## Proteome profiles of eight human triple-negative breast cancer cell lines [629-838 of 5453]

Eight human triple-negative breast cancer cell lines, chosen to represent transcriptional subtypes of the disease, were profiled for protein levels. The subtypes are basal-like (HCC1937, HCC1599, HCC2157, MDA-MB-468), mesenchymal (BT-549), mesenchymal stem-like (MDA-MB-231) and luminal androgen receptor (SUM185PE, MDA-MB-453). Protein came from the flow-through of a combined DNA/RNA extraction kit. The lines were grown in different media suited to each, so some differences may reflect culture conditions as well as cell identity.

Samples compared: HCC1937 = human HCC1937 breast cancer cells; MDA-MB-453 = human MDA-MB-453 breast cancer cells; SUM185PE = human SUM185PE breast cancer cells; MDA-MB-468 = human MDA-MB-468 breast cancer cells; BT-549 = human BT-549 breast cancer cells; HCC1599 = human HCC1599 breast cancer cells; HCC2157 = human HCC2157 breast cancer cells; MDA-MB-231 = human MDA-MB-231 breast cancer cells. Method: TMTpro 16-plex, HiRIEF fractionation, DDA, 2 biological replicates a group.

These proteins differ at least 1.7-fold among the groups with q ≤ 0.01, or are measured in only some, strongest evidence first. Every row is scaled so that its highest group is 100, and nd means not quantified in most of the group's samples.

gene,protein name,HCC1937,MDA-MB-453,SUM185PE,MDA-MB-468,BT-549,HCC1599,HCC2157,MDA-MB-231
PEDS1,Plasmanylethanolamine desaturase 1,17,21,100,20,29,22,55,21
AP3B1,AP-3 complex subunit beta-1,23,32,27,23,34,35,100,26
TGFB1,transforming growth factor beta 1,56,22,22,44,75,31,97,100
ARHGEF10L,Rho guanine nucleotide exchange factor 10-like protein,35,27,28,32,24,57,100,25
ALDH3A1,"Aldehyde dehydrogenase, dimeric NADP-preferring",71,24,21,100,26,22,22,30
RASA3,Ras GTPase-activating protein 3,45,21,21,33,100,33,32,83
ANXA1,Annexin A1,78,19,47,38,39,19,100,40
COL4A2,Collagen alpha-2(IV) chain,45,20,20,22,100,25,20,34
CRIP2,Cysteine-rich protein 2,29,27,100,13,27,16,23,14
DNAJA4,DnaJ homolog subfamily A member 4,100,98,23,30,28,36,37,24
RNF19A,E3 ubiquitin-protein ligase RNF19A,31,40,29,28,100,29,24,30
PKP2,Plakophilin-2,100,23,32,69,19,30,23,41
BIN1,Myc box-dependent-interacting protein 1,38,21,43,25,70,20,39,100
ANTXR2,Anthrax toxin receptor 2,29,21,27,22,100,24,23,85
LHFPL2,LHFPL tetraspan subfamily member 2 protein,23,20,31,24,100,23,21,29
FMNL1,Formin-like protein 1,42,24,26,27,25,27,23,100
ECH1,"Delta(3,5)-Delta(2,4)-dienoyl-CoA isomerase, mitochondrial",48,23,38,61,29,100,55,40
CTSS,cathepsin S,39,15,20,71,16,34,17,100
KLC3,Kinesin light chain 3,100,17,28,42,17,31,40,27
KRT18,"Keratin, type I cytoskeletal 18",100,34,83,58,23,28,19,48
FAM13A,family with sequence similarity 13 member A,78,19,100,29,23,33,24,23
TDRP,Testis development-related protein,34,21,100,36,57,34,33,39
CLYBL,"Citramalyl-CoA lyase, mitochondrial",27,24,39,68,36,100,29,23
GINM1,Glycoprotein integral membrane protein 1,21,24,21,22,100,23,21,28
ZEB1,Zinc finger E-box-binding homeobox 1,25,24,22,22,100,23,21,89
CASP1,Caspase-1,28,22,24,100,25,24,26,35
TMOD2,Tropomodulin-2,26,22,47,32,22,100,81,29
LGALS8,Galectin-8,32,100,19,24,19,19,19,37
ATP6V1G2-DDX39B,ATP6V1G2-DDX39B readthrough (NMD candidate),21,100,18,15,32,36,16,17
AZGP1,Zinc-alpha-2-glycoprotein,28,38,23,37,24,73,100,24
CYRIA,CYFIP-related Rac1 interactor A,28,26,100,60,27,54,39,27
ZSCAN18,Zinc finger and SCAN domain-containing protein 18,100,20,18,55,45,25,22,34
SIX6,Homeobox protein SIX6,44,18,36,22,29,29,100,21
SHROOM2,Protein Shroom2,32,100,54,42,30,34,25,33
TNIK,TRAF2 and NCK-interacting protein kinase,100,16,62,13,14,17,11,58
GNAO1,Guanine nucleotide-binding protein G(o) subunit alpha,25,30,62,100,38,21,35,37
DDX43,Probable ATP-dependent RNA helicase DDX43,29,25,24,29,32,93,100,26
TMEM35B,Transmembrane protein 35B,100,47,18,54,49,25,64,74
CLGN,Calmegin,25,68,51,23,19,24,20,100
CXADR,Coxsackievirus and adenovirus receptor,26,29,53,39,61,100,23,20
MUC15,Mucin-15,22,20,28,36,19,64,100,19
UNC5B,Netrin receptor UNC5B,22,33,100,27,21,22,52,20
RAP1GAP,RAP1 GTPase activating protein,45,100,98,36,28,32,35,26
STING1,stimulator of interferon response cGAMP interactor 1,38,26,34,100,22,29,25,29
AKR1C3,Aldo-keto reductase family 1 member C3,67,30,94,34,36,37,26,100
CCDC80,coiled-coil domain containing 80,51,20,20,34,100,33,22,66
PCDHGC3,Protocadherin gamma-C3,34,26,28,41,100,56,64,32
P3H2,Prolyl 3-hydroxylase 2,50,22,23,25,100,22,21,29
SOX2,Transcription factor SOX-2,21,17,100,18,21,21,19,28
GPC6,Glypican-6,32,27,26,24,100,32,27,29
COL5A2,Collagen alpha-2(V) chain,21,20,46,42,100,20,18,19
NUDT19,Acyl-coenzyme A diphosphatase NUDT19,40,29,59,31,25,100,34,36
FHL2,Four and a half LIM domains protein 2,39,18,34,100,24,29,19,56
TRPS1,Zinc finger transcription factor Trps1,34,83,100,32,42,94,93,27
GPD1L,Glycerol-3-phosphate dehydrogenase 1-like protein,25,100,83,39,23,27,27,31
MAP1LC3B,microtubule associated protein 1 light chain 3 beta,47,24,38,31,100,19,23,50
AARD,Alanine- and arginine-rich domain-containing protein,30,25,24,24,26,100,90,25
ARR3,Arrestin-C,44,71,100,54,16,35,68,43
MAPK13,Mitogen-activated protein kinase 13,40,72,91,100,24,28,51,41
CDK6,Cyclin-dependent kinase 6,41,23,56,30,71,100,29,57
SIX2,Homeobox protein SIX2,26,100,38,23,30,67,55,18
DNAJB4,DnaJ homolog subfamily B member 4,39,20,20,23,100,29,37,35
PROSER2,Proline and serine-rich protein 2,100,16,44,49,29,36,40,89
CXXC5,CXXC finger protein 5,44,25,100,34,18,26,17,22
CRIM1,Cysteine-rich motor neuron 1 protein,33,23,24,38,100,32,31,53
NIBAN1,Protein Niban 1,26,28,47,49,100,29,34,100
DTNA,Dystrobrevin alpha,31,64,54,24,67,75,100,29
MCTS2,Malignant T-cell-amplified sequence 2,41,52,68,28,25,100,56,36
PCDH1,Protocadherin-1,50,20,100,27,16,18,16,18
ABCA12,Glucosylceramide transporter ABCA12,22,100,22,30,15,18,17,20
STAT5A,signal transducer and activator of transcription 5A,23,16,14,43,19,36,100,38
RAB3B,Ras-related protein Rab-3B,28,19,39,21,100,21,19,17
FSCN1,Fascin,38,20,24,24,40,100,75,29
ITGA3,Integrin alpha-3,58,33,23,26,52,22,23,100
SMAD4,SMAD family member 4,51,88,55,24,100,87,84,89
L3MBTL3,Lethal(3)malignant brain tumor-like protein 3,40,22,82,39,93,97,100,66
RBBP8,DNA endonuclease RBBP8,100,52,26,38,54,35,27,40
HPSE,Heparanase,31,25,24,23,100,26,26,24
ARFGAP3,ADP ribosylation factor GTPase activating protein 3,54,30,100,89,24,47,76,77
NETO2,neuropilin and tolloid like 2,40,43,36,52,100,39,41,24
PPP1R3D,Protein phosphatase 1 regulatory subunit 3D,33,60,100,31,26,39,33,24
IFI27L2,interferon alpha inducible protein 27 like 2,93,100,20,17,31,23,28,99
PDLIM3,PDZ and LIM domain protein 3,26,26,25,22,36,25,100,25
SDR16C5,Epidermal retinol dehydrogenase 2,21,19,100,27,26,32,23,42
SHB,SH2 domain-containing adapter protein B,43,37,67,68,100,37,25,46
PPIF,"Peptidyl-prolyl cis-trans isomerase F, mitochondrial",23,26,51,26,29,28,100,31
DOCK10,Dedicator of cytokinesis protein 10,32,30,36,30,100,30,23,40
CNTNAP1,Contactin-associated protein 1,30,24,29,29,100,31,30,53
AR,Androgen receptor,27,100,63,25,32,24,21,23
ADD1,Alpha-adducin,47,26,37,39,31,100,35,68
ANK3,Ankyrin-3,27,30,81,53,15,100,38,20
MCAM,Cell surface glycoprotein MUC18,36,24,24,29,36,63,100,66
E2F2,Transcription factor E2F2,56,47,26,80,38,100,48,28
KMO,Kynurenine 3-monooxygenase,17,100,20,27,22,16,43,17
SLIT2,slit guidance ligand 2,32,28,29,24,100,26,26,30
UGP2,UTP--glucose-1-phosphate uridylyltransferase,30,26,32,31,25,36,100,30
SLC16A7,Monocarboxylate transporter 2,77,11,14,13,11,23,10,100
RFX7,regulatory factor X7,29,100,24,26,33,34,26,24
SERPINB8,Serpin B8,35,31,36,25,100,25,27,83
DHRS2,"Dehydrogenase/reductase SDR family member 2, mitochondrial",100,24,45,21,22,22,25,23
NUDT16L1,nudix hydrolase 16 like 1,51,100,68,21,30,57,59,39
UGCG,Ceramide glucosyltransferase,31,27,31,25,100,27,23,44
FUNDC2,FUN14 domain-containing protein 2,26,100,44,45,50,29,61,46
PRPF4B,pre-mRNA processing factor 4B,26,32,27,29,32,47,100,25
ZC3HAV1L,Zinc finger CCCH-type antiviral protein 1-like,32,68,77,53,70,21,100,97
S100A6,Protein S100-A6,72,15,29,40,26,15,16,100
GMPR,GMP reductase 1,27,25,52,24,30,100,27,94
CLDN3,Claudin-3,28,34,46,22,26,100,48,14
FRMD4B,FERM domain-containing protein 4B,38,27,100,31,22,26,23,31
SHANK2,SH3 and multiple ankyrin repeat domains protein 2,35,59,43,45,26,100,43,32
MYH14,Myosin-14,100,40,83,40,23,39,25,23
NAPB,Beta-soluble NSF attachment protein,35,28,100,35,31,27,41,33
UBE2L6,Ubiquitin/ISG15-conjugating enzyme E2 L6,100,22,36,49,20,19,13,35
IL13RA1,interleukin 13 receptor subunit alpha 1,27,26,25,37,100,22,28,44
TLR3,Toll-like receptor 3,100,18,34,46,31,15,16,39
IFI35,Interferon-induced 35 kDa protein,100,16,16,39,44,27,17,37
GLB1,Beta-galactosidase,32,56,100,39,25,50,40,53
NEK3,NIMA related kinase 3,26,36,100,34,39,34,24,27
RMDN2,regulator of microtubule dynamics 2,56,24,42,98,53,44,28,100
PPP1R1B,protein phosphatase 1 regulatory inhibitor subunit 1B,29,27,26,27,28,100,80,23
GPX8,Probable glutathione peroxidase 8,37,25,100,33,95,28,35,43
APP,Amyloid-beta precursor protein,33,27,52,40,100,49,60,34
KIRREL1,Kin of IRRE-like protein 1,56,23,34,61,100,53,73,57
IGF1R,insulin like growth factor 1 receptor,24,29,39,31,32,100,78,34
NBR1,Next to BRCA1 gene 1 protein,43,32,24,30,100,43,26,67
ZNF587,Zinc finger protein 587,59,28,100,32,31,23,28,30
PALM2AKAP2,PALM2-AKAP2 fusion protein,40,23,27,47,53,23,21,100
SMPD3,Sphingomyelin phosphodiesterase 3,29,24,100,29,26,27,26,29
TMX4,Thioredoxin-related transmembrane protein 4,28,36,35,37,28,25,100,25
VAV3,Guanine nucleotide exchange factor VAV3,30,100,55,35,25,44,64,25
ANKRD27,Ankyrin repeat domain-containing protein 27,23,22,23,26,24,100,26,25
LDAH,Lipid droplet-associated hydrolase,45,45,100,51,22,25,42,41
SPRY2,Protein sprouty homolog 2,31,24,31,36,100,27,21,76
LAMB1,laminin subunit beta 1,31,22,48,27,100,21,52,41
PCK2,"Phosphoenolpyruvate carboxykinase [GTP], mitochondrial",52,49,100,38,30,26,38,35
NEXN,nexilin F-actin binding protein,69,19,20,43,23,20,18,100
KMT5C,Histone-lysine N-methyltransferase KMT5C,49,79,100,38,34,42,43,26
ACSS3,acyl-CoA synthetase short chain family member 3,27,28,28,28,27,100,95,40
PPL,Periplakin,100,32,96,24,24,51,23,46
ACADS,"Short-chain specific acyl-CoA dehydrogenase, mitochondrial",75,25,37,51,23,41,100,48
PDCD4,Programmed cell death protein 4,37,47,52,23,28,66,100,29
STK17A,Serine/threonine-protein kinase 17A,37,39,29,52,100,31,23,83
FUT3,3-galactosyl-N-acetylglucosaminide 4-alpha-L-fucosyltransferase FUT3,56,28,100,36,26,30,91,30
KIF13B,Kinesin-like protein KIF13B,27,20,100,35,34,26,18,27
PTGES,Prostaglandin E synthase,99,22,23,100,23,28,21,57
SLIT3,Slit homolog 3 protein,23,36,42,24,100,39,26,26
AMIGO2,Amphoterin-induced protein 2,35,62,27,40,100,29,21,57
CST3,Cystatin-C,29,36,100,26,51,29,23,71
MEX3A,RNA-binding protein MEX3A,28,28,43,38,44,100,75,28
CELSR1,Cadherin EGF LAG seven-pass G-type receptor 1,40,20,100,35,23,38,34,28
ENSP00000493971.1,phosphodiesterase 8B,20,23,60,33,27,33,100,24
DSP,Desmoplakin,49,28,24,72,21,100,32,36
VDAC2,Non-selective voltage-gated ion channel VDAC2,23,32,40,36,27,35,100,37
IGSF9,Protein turtle homolog A,29,78,50,37,38,100,64,24
FAS,Tumor necrosis factor receptor superfamily member 6,85,25,29,38,100,50,20,42
FGFR1,fibroblast growth factor receptor 1,25,26,25,26,100,33,28,39
LDOC1,Protein LDOC1,27,100,26,25,41,27,63,21
TTC38,Tetratricopeptide repeat protein 38,31,100,32,53,30,41,70,95
RARRES1,Retinoic acid receptor responder protein 1,100,16,16,47,18,16,16,17
TCOF1,Treacle protein,31,21,30,25,33,50,100,22
MELTF,Melanotransferrin,71,24,23,27,23,42,23,100
RETREG1,reticulophagy regulator 1,52,36,100,35,31,50,27,23
CAMK1D,Calcium/calmodulin-dependent protein kinase type 1D,48,30,26,44,42,100,53,39
CNOT8,CCR4-NOT transcription complex subunit 8,36,100,48,37,25,51,24,42
TGFB2,Transforming growth factor beta-2 proprotein,28,23,21,100,28,41,66,72
GNA13,Guanine nucleotide-binding protein subunit alpha-13,34,100,26,36,49,56,69,52
LMCD1,LIM and cysteine-rich domains protein 1,39,44,100,18,18,30,35,27
GOLGA4,golgin A4,50,58,100,29,23,40,21,34
MYBL1,Myb-related protein A,27,23,30,25,66,100,62,47
PDLIM7,PDZ and LIM domain protein 7,55,29,30,57,60,36,29,100
ANTXR1,Anthrax toxin receptor 1,35,27,26,49,100,56,41,60
KRT19,"Keratin, type I cytoskeletal 19",26,36,100,61,24,88,37,39
GABARAPL2,Gamma-aminobutyric acid receptor-associated protein-like 2,100,22,18,64,84,23,20,22
PRKAA2,5'-AMP-activated protein kinase catalytic subunit alpha-2,22,53,100,39,23,54,32,36
CYP2U1,Cytochrome P450 2U1,28,21,29,27,32,40,40,100
RIC8A,Chaperone Ric-8A,49,89,25,65,70,54,76,100
UCHL1,Ubiquitin carboxyl-terminal hydrolase isozyme L1,59,28,26,25,100,89,27,26
IKBIP,Inhibitor of nuclear factor kappa-B kinase-interacting protein,34,28,37,25,73,22,32,100
HMGA1,High mobility group protein HMG-I/HMG-Y,45,13,21,29,26,20,28,100
HACL1,2-hydroxyacyl-CoA lyase 1,60,51,34,25,48,100,32,40
SH3PXD2A,SH3 and PX domain-containing protein 2A,45,28,43,42,100,24,49,58
FTH1,Ferritin heavy chain,45,24,32,26,100,20,33,40
ESRP2,Epithelial splicing regulatory protein 2,53,100,69,35,17,49,50,30
SUSD2,Sushi domain-containing protein 2,44,100,58,88,33,32,29,30
ST3GAL1,"ST3 beta-galactoside alpha-2,3-sialyltransferase 1",79,64,100,68,40,27,49,42
ATP2A3,Sarcoplasmic/endoplasmic reticulum calcium ATPase 3,21,19,100,18,17,19,29,16
STEAP4,STEAP4 metalloreductase,11,8,8,100,8,7,8,23
STAP2,Signal-transducing adaptor protein 2,54,42,97,57,26,45,100,40
GALNT16,Polypeptide N-acetylgalactosaminyltransferase 16,36,27,45,25,100,49,28,31
TGFBR2,TGF-beta receptor type-2,35,26,28,32,100,26,26,62
ADGRG2,Adhesion G-protein coupled receptor G2,27,29,27,29,36,31,100,24
CAMK1,Calcium/calmodulin-dependent protein kinase type 1,24,27,23,25,100,31,22,65
KCNN4,Intermediate conductance calcium-activated potassium channel protein 4,47,23,39,100,21,46,67,51
IVD,isovaleryl-CoA dehydrogenase,46,72,42,36,35,26,100,47
SLC44A2,Choline transporter-like protein 2,27,38,42,100,23,44,47,25
PDE5A,phosphodiesterase 5A,22,53,24,100,33,41,35,28
ALCAM,CD166 antigen,25,46,73,33,100,21,30,66
CASP4,Caspase-4,65,36,60,90,56,29,23,100
ZNF512,Zinc finger protein 512,60,100,30,81,53,29,95,86
SLC2A6,"Solute carrier family 2, facilitated glucose transporter member 6",35,19,52,22,77,28,100,24
DHRS1,Dehydrogenase/reductase SDR family member 1,58,27,38,45,27,28,100,43
B4GAT1,"Beta-1,4-glucuronyltransferase 1",46,100,59,27,57,33,81,38
HCLS1,Hematopoietic lineage cell-specific protein,25,21,19,23,20,35,40,100
RNPS1,RNA binding protein with serine rich domain 1,31,30,35,27,33,40,100,24
MUC20,"mucin 20, cell surface associated",100,14,13,13,12,14,13,19
FAT2,Protocadherin Fat 2,28,28,28,29,28,53,100,27
PLEKHG1,Pleckstrin homology domain-containing family G member 1,28,27,29,31,24,100,58,27
CNTLN,Centlein,97,34,26,57,100,58,25,26
NRK,Nik-related protein kinase,21,100,69,29,21,21,20,21
COL18A1,Collagen alpha-1(XVIII) chain,41,26,29,39,100,45,47,37